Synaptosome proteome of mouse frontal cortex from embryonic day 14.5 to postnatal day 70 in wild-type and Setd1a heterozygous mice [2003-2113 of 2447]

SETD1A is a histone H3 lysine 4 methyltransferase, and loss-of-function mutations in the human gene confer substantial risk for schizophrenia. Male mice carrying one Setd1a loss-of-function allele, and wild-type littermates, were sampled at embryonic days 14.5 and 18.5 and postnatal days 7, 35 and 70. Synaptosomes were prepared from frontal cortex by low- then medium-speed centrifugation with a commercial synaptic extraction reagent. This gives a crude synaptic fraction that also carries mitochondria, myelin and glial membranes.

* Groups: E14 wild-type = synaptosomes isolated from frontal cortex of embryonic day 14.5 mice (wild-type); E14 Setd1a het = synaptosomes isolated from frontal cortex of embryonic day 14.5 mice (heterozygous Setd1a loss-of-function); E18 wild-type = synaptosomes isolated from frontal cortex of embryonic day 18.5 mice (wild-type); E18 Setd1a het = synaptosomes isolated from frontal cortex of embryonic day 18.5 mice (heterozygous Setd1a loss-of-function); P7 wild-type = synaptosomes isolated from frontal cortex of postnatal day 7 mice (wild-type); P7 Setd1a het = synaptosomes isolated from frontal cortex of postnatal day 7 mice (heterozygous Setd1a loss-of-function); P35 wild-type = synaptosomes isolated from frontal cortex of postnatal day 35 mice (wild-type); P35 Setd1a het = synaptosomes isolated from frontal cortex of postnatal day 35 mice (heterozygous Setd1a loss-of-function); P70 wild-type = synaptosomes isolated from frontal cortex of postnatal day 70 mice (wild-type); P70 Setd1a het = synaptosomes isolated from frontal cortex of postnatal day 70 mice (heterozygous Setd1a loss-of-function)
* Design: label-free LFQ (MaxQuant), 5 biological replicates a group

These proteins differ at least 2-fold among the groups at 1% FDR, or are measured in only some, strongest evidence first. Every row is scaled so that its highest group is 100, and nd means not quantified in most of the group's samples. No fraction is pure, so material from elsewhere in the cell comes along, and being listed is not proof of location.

| symbol | name | E14 wild-type | E14 Setd1a het | E18 wild-type | E18 Setd1a het | P7 wild-type | P7 Setd1a het | P35 wild-type | P35 Setd1a het | P70 wild-type | P70 Setd1a het |
| --- | --- | --- | --- | --- | --- | --- | --- | --- | --- | --- | --- |
| Apoh | Beta-2-glycoprotein 1 | 44 | 40 | 98 | 100 | 34 | nd | nd | nd | nd | nd |
| Dtd2 | D-aminoacyl-tRNA deacylase 2 | 96 | 100 | 73 | 49 | 58 | 48 | 49 | nd | 49 | 36 |
| Rheb | GTP-binding protein Rheb | 42 | 34 | 69 | 39 | 100 | 80 | 85 | 85 | 56 | 69 |
| Cox20 | Cytochrome c oxidase assembly protein COX20, mitochondrial | 100 | 83 | nd | nd | nd | 22 | nd | nd | nd | nd |
| Uba3 | NEDD8-activating enzyme E1 catalytic subunit | 70 | 64 | 83 | 100 | 65 | 70 | 53 | 45 | 54 | 61 |
| Aldh2 | Aldehyde dehydrogenase, mitochondrial | 91 | 100 | 78 | 67 | 51 | 49 | 63 | 57 | 62 | 60 |
| Clpp | ATP-dependent Clp protease proteolytic subunit, mitochondrial | 99 | 100 | 87 | 89 | 45 | 40 | 71 | 85 | 67 | 72 |
| Tiam2 | Rho guanine nucleotide exchange factor TIAM2 | nd | nd | 42 | 54 | nd | nd | 79 | 100 | 77 | 81 |
| H2bc4/H2bc9/H2bc7/… | Histone H2B type 1-C/E/G | 100 | 57 | 96 | 94 | 26 | 17 | 19 | 48 | 10 | 18 |
| Sccpdh | Saccharopine dehydrogenase-like oxidoreductase | 48 | 49 | 73 | 68 | 90 | 100 | 89 | 90 | 86 | 94 |
| Adam10 | Disintegrin and metalloproteinase domain-containing protein 10 | 87 | 100 | 70 | 74 | 44 | 42 | 47 | 48 | 44 | 53 |
| Mapk8ip3 | C-Jun-amino-terminal kinase-interacting protein 3 | 55 | 49 | 58 | 59 | 94 | 100 | 57 | 67 | 65 | 59 |
| Psmd14 | 26S proteasome non-ATPase regulatory subunit 14 | 86 | 100 | 64 | 69 | 67 | 77 | 42 | 48 | 42 | 38 |
| Tomm22 | Mitochondrial import receptor subunit TOM22 homolog | nd | 48 | 55 | nd | 33 | 39 | 85 | 100 | 75 | 97 |
| Pip4p2 | Type 2 phosphatidylinositol 4,5-bisphosphate 4-phosphatase | 83 | 100 | 41 | 38 | 31 | 38 | nd | nd | nd | 41 |
| Dbi | Acyl-CoA-binding protein | 20 | 34 | 56 | 45 | 100 | 77 | 70 | 56 | 55 | 65 |
| Prpsap1 | Phosphoribosyl pyrophosphate synthase-associated protein 1 | 77 | 90 | 59 | 70 | 100 | 68 | 53 | 46 | 51 | 37 |
| Ddx3y | ATP-dependent RNA helicase DDX3Y | 72 | 100 | 49 | 41 | 37 | 43 | nd | nd | nd | nd |
| Ago2 | Protein argonaute-2 | 94 | 100 | 87 | 64 | 37 | 43 | 37 | 32 | 39 | 41 |
| Rab11fip2 | Rab11 family-interacting protein 2 | 50 | 45 | 77 | 85 | 71 | 63 | 92 | 88 | 100 | 92 |
| Actn1 | F-actin cross-linking protein | nd | nd | nd | nd | nd | nd | 42 | 48 | 92 | 100 |
| Slk | STE20-like serine/threonine-protein kinase | nd | 45 | nd | nd | nd | 46 | 82 | 100 | 80 | 95 |
| Tars1 | Threonine--tRNA ligase 1, cytoplasmic | 91 | 92 | 82 | 100 | 91 | 71 | 49 | 48 | 49 | 63 |
| Mvk | Mevalonate kinase | 48 | 41 | 50 | 57 | 89 | 100 | 49 | 45 | 48 | nd |
| Mast1 | Microtubule-associated serine/threonine-protein kinase 1 | 56 | 48 | 75 | 56 | 100 | 97 | 34 | 39 | 42 | 31 |
| Erbin | Erbin | 100 | 83 | 45 | 46 | nd | nd | nd | 29 | 38 | nd |
| Psmd7 | 26S proteasome non-ATPase regulatory subunit 7 | 73 | 87 | 80 | 100 | 75 | 64 | 49 | 55 | 52 | 46 |
| C2cd4c | C2 calcium-dependent domain-containing protein 4C | nd | nd | nd | nd | nd | 26 | 43 | 42 | 68 | 100 |
| Stx16 | Syntaxin-16 | 41 | 54 | 77 | 100 | 78 | 51 | 62 | 62 | 65 | 61 |
| Tnks1bp1 | 182 kDa tankyrase-1-binding protein | 79 | 68 | 46 | 56 | 48 | 56 | 91 | 94 | 79 | 100 |
| Ppp1r14c | Protein phosphatase 1 regulatory subunit 14C | nd | nd | 42 | 100 | 96 | 94 | nd | nd | nd | nd |
| Tfrc | Transferrin receptor protein 1 | 97 | 100 | 52 | 58 | 86 | 83 | 49 | 40 | 48 | 45 |
| Cox6c | Cytochrome c oxidase subunit 6C | 31 | 36 | 50 | 26 | 40 | 58 | 73 | 59 | 100 | 68 |
| Snrpe | Small nuclear ribonucleoprotein E | 93 | 100 | 74 | 95 | 43 | 28 | nd | nd | nd | nd |
| Man1b1 | Endoplasmic reticulum mannosyl-oligosaccharide 1,2-alpha-mannosidase | 77 | 100 | 75 | 40 | 37 | 57 | 37 | nd | nd | 26 |
| Bzw1 | eIF5-mimic protein 2 | 97 | 100 | 91 | 63 | 87 | 100 | 36 | 45 | 36 | 38 |
| Fundc2 | FUN14 domain-containing protein 2 | 78 | 100 | 74 | 37 | 50 | 43 | 82 | 88 | 73 | 71 |
| Jpt2 | Jupiter microtubule associated homolog 2 | 100 | 85 | 59 | 56 | 42 | 38 | nd | nd | nd | nd |
| Dnaja3 | DnaJ homolog subfamily A member 3, mitochondrial | 72 | 65 | 72 | 45 | 63 | 60 | 95 | 100 | 92 | 84 |
| Dip2c | Dip2c protein | 51 | 47 | 76 | 76 | 96 | 100 | 54 | 54 | 49 | 55 |
| Nop56 | Nucleolar protein 56 | 88 | 97 | 100 | 85 | 28 | 25 | nd | nd | nd | nd |
| Tmem132a | Transmembrane protein 132A | 55 | 60 | 74 | 80 | 100 | 73 | 53 | 54 | 40 | 50 |
| Fkbp1a | Peptidyl-prolyl cis-trans isomerase FKBP1A | 44 | 33 | 36 | 54 | 72 | 79 | 97 | 83 | 100 | 96 |
| Sybu | Syntabulin | nd | 46 | nd | 50 | 77 | 100 | nd | 37 | 34 | nd |
| Pdpk1 | 3-phosphoinositide-dependent protein kinase 1 | 57 | 63 | 60 | 52 | 46 | 52 | 79 | 94 | 100 | 90 |
| Ppat | Amidophosphoribosyltransferase | 84 | 100 | 60 | 49 | 87 | 83 | nd | 46 | 54 | 49 |
| Atg3 | Ubiquitin-like-conjugating enzyme ATG3 | 45 | 51 | 55 | 75 | 100 | 65 | 81 | 69 | 60 | 61 |
| Dcaf7 | DDB1- and CUL4-associated factor 7 | 100 | 93 | 68 | 88 | 53 | 61 | 53 | 51 | 50 | 44 |
| Panx1 | Pannexin-1 | 63 | 64 | 100 | 90 | 59 | 51 | nd | nd | nd | nd |
| Phaf1 | Phagosome assembly factor 1 | nd | nd | nd | 42 | nd | nd | 95 | 96 | 100 | 96 |
| Gspt1 | Eukaryotic peptide chain release factor GTP-binding subunit ERF3A | 70 | 64 | 57 | 66 | 100 | 97 | 45 | 36 | 42 | 44 |
| Mark4 | MAP/microtubule affinity-regulating kinase 4 | nd | nd | 45 | nd | 95 | 100 | 82 | nd | 85 | 92 |
| P4ha1 | Prolyl 4-hydroxylase subunit alpha-1 | 69 | 100 | 47 | 54 | 37 | 40 | nd | nd | nd | nd |
| Snrpa1 | U2 small nuclear ribonucleoprotein A' | 91 | 100 | 62 | 80 | 38 | nd | nd | nd | nd | nd |
| Rab6a | Ras-related protein Rab-6A | 41 | 37 | 45 | 38 | 79 | 90 | 82 | 88 | 85 | 100 |
| M6pr | Cation-dependent mannose-6-phosphate receptor | 84 | 96 | 60 | 51 | 45 | 53 | 74 | 99 | 100 | 76 |
| Cit | Citron Rho-interacting kinase | 44 | nd | nd | nd | nd | nd | 95 | 90 | 100 | 87 |
| Pnp | Purine nucleoside phosphorylase | 87 | 100 | 52 | 54 | 56 | 41 | 86 | 79 | 95 | 80 |
| Dpm1 | Dolichol-phosphate mannosyltransferase subunit 1 | 100 | 79 | 62 | 49 | 64 | 42 | nd | 39 | 34 | 35 |
| Uchl5 | Ubiquitin carboxyl-terminal hydrolase isozyme L5 | 91 | 100 | 69 | 89 | 88 | 62 | 54 | 55 | 44 | 58 |
| Ppp4c | Serine/threonine-protein phosphatase 4 catalytic subunit | 100 | 88 | 74 | 85 | 49 | 43 | nd | nd | 29 | nd |
| Lonp1 | Lon protease homolog, mitochondrial | 77 | 100 | 81 | 60 | 48 | 52 | 59 | 68 | 66 | 74 |
| Pum1 | Pumilio homolog 1 | 71 | 100 | 46 | 44 | 40 | nd | nd | nd | nd | nd |
| Emc8 | ER membrane protein complex subunit 8 | 98 | 100 | 85 | 90 | 83 | 73 | 60 | 57 | 59 | 50 |
| Dynlrb1 | Dynein light chain roadblock-type 1 | 46 | 57 | 70 | 78 | 100 | 87 | 70 | 63 | 56 | 52 |
| Tbc1d9b | TBC1 domain family member 9B | nd | nd | 51 | 32 | nd | 81 | 85 | 81 | 100 | 91 |
| Slc25a25 | Mitochondrial adenyl nucleotide antiporter SLC25A25 | nd | 42 | 51 | 38 | 46 | 31 | 83 | 58 | 82 | 100 |
| Ppia | Peptidyl-prolyl cis-trans isomerase A | 45 | 55 | 63 | 66 | 100 | 94 | 52 | 58 | 44 | 49 |
| Faah | Fatty-acid amide hydrolase 1 | nd | nd | 59 | nd | 40 | 43 | 83 | 100 | 86 | 85 |
| Poldip3 | Polymerase delta-interacting protein 3 | 69 | 100 | 53 | 83 | 30 | 32 | nd | nd | nd | nd |
| Clcn3 | H(+)/Cl(-) exchange transporter 3 | 42 | 49 | 76 | 60 | 85 | 100 | 63 | nd | 45 | 38 |
| Fn1 | Fibronectin | 50 | 100 | 72 | 48 | 27 | 30 | nd | nd | nd | nd |
| Rgs20 | Regulator of G-protein signaling 20 | 49 | 52 | nd | nd | 49 | nd | 94 | 97 | 100 | 93 |
| Palm | Paralemmin-1 | 40 | 50 | 56 | 51 | 52 | 51 | 86 | 93 | 82 | 100 |
| Apob | Apolipoprotein B-100 | 100 | 99 | 20 | 27 | nd | nd | nd | nd | nd | nd |
| Ptcd3 | Small ribosomal subunit protein mS39 | 100 | 90 | 47 | 48 | 54 | 35 | 51 | 48 | 51 | 65 |
| Lpcat4 | Lysophospholipid acyltransferase LPCAT4 | nd | nd | nd | nd | 53 | 46 | 100 | 91 | 92 | 82 |
| Actbl2 | Beta-actin-like protein 2 | 24 | 25 | 25 | 42 | 36 | 42 | 63 | 100 | 90 | 92 |
| Sgta | Small glutamine-rich tetratricopeptide repeat-containing protein alpha | 78 | 67 | 75 | 100 | 75 | 87 | 62 | 63 | 48 | 45 |
| Atp2c1 | Calcium-transporting ATPase type 2C member 1 | 38 | 41 | 64 | 52 | 71 | 100 | 39 | 54 | 34 | 40 |
| Mzt2 | Mitotic-spindle organizing protein 2 | 92 | 100 | 32 | 29 | nd | nd | nd | nd | nd | nd |
| Megf9 | Multiple epidermal growth factor-like domains protein 9 | nd | nd | 27 | 40 | nd | nd | nd | nd | 100 | nd |
| Supv3l1 | ATP-dependent RNA helicase SUPV3L1, mitochondrial | 84 | 82 | 100 | 64 | 46 | 41 | 66 | 53 | 54 | 58 |
| Vbp1 | Prefoldin subunit 3 | 68 | 48 | 43 | 100 | 37 | 41 | 29 | 36 | 53 | 65 |
| Cdc16 | Cell division cycle protein 16 homolog | 80 | 100 | 58 | 72 | 40 | 32 | nd | nd | 47 | nd |
| Pcdh9 | Protocadherin 9 | nd | 42 | 55 | 50 | 99 | 97 | 100 | 85 | 82 | 73 |
| Ighg2c | Immunoglobulin heavy constant gamma 2C | 65 | 100 | 25 | 35 | 18 | nd | nd | nd | nd | nd |
| Gfap | Glial fibrillary acidic protein | nd | nd | nd | nd | 72 | 58 | 95 | 93 | 100 | 82 |
| Ppp1r14b | Protein phosphatase 1 regulatory subunit 14B | 71 | 58 | 79 | 100 | 50 | 37 | nd | nd | nd | nd |
| Ncln | BOS complex subunit NCLN | 54 | 55 | 58 | 46 | 62 | 75 | 86 | 100 | 83 | 83 |
| Mrps2 | Small ribosomal subunit protein uS2m | 78 | 100 | 53 | 40 | 37 | 37 | nd | nd | nd | nd |
| Wdfy3 | WD repeat and FYVE domain-containing protein 3 | 65 | 42 | 68 | 52 | 70 | 100 | 80 | 79 | 81 | 83 |
| Galnt1 | Polypeptide N-acetylgalactosaminyltransferase 1 | 100 | 97 | 37 | 35 | 23 | 30 | nd | nd | nd | nd |
| Mtmr1 | Phosphatidylinositol-3-phosphate phosphatase MTMR1 | 59 | 45 | 66 | 49 | 49 | 48 | 69 | 81 | 93 | 100 |
| Arl6ip5 | PRA1 family protein 3 | 45 | 39 | 77 | 64 | 100 | 86 | 77 | 74 | 84 | 86 |
| Sfr1 | Swi5-dependent recombination DNA repair protein 1 homolog | 100 | 100 | 70 | 81 | 40 | 49 | nd | nd | nd | nd |
| Tmed1 | Transmembrane emp24 domain-containing protein 1 | nd | 100 | 29 | 23 | nd | 28 | nd | nd | nd | nd |
| Otud4 | OTU domain-containing protein 4 | 84 | 100 | 47 | 50 | 42 | 39 | nd | nd | nd | nd |
| Slc16a3 | Monocarboxylate transporter 4 | 44 | 100 | 18 | nd | nd | nd | nd | nd | 25 | nd |
| Smpd3 | Sphingomyelin phosphodiesterase 3 | 53 | 46 | 80 | 85 | 91 | 100 | 79 | 86 | 84 | 77 |
| Fermt2 | Fermitin family homolog 2 | 52 | 48 | 53 | 50 | 100 | 77 | 96 | 86 | 74 | 78 |
| Mrpl39 | Large ribosomal subunit protein mL39 | 76 | 100 | 54 | 39 | 49 | 57 | 47 | 46 | 34 | 38 |
| Nudt2 | Bis(5'-nucleosyl)-tetraphosphatase [asymmetrical] | 60 | 50 | 53 | 71 | 100 | 100 | 57 | 53 | 55 | 58 |
| Tsnax | Translin-associated protein X | 84 | 84 | 100 | 98 | 85 | 62 | 58 | 32 | 51 | 50 |
| Rpa1 | Replication protein A 70 kDa DNA-binding subunit | 100 | 100 | 35 | 40 | nd | nd | nd | nd | nd | nd |
| Blvrb | Flavin reductase (NADPH) | nd | nd | nd | 65 | 45 | 52 | 72 | 72 | 100 | 91 |
| Ube2e3/Ube2e2 | Ubiquitin-conjugating enzyme E2 E3 | 60 | 44 | 59 | 100 | 33 | nd | nd | nd | nd | nd |
| Gaa | Lysosomal alpha-glucosidase | 39 | 52 | 54 | 51 | 47 | 43 | 85 | 59 | 100 | 92 |
| Tbr1 | T-box brain protein 1 | 35 | 36 | 100 | 91 | 34 | 26 | nd | nd | nd | nd |
| Klhdc4 | Kelch domain-containing protein 4 | 94 | 100 | 57 | 62 | 36 | nd | nd | nd | nd | nd |
| Cpt1c | Palmitoyl thioesterase CPT1C | nd | nd | 47 | nd | 54 | 58 | 100 | 93 | 98 | 100 |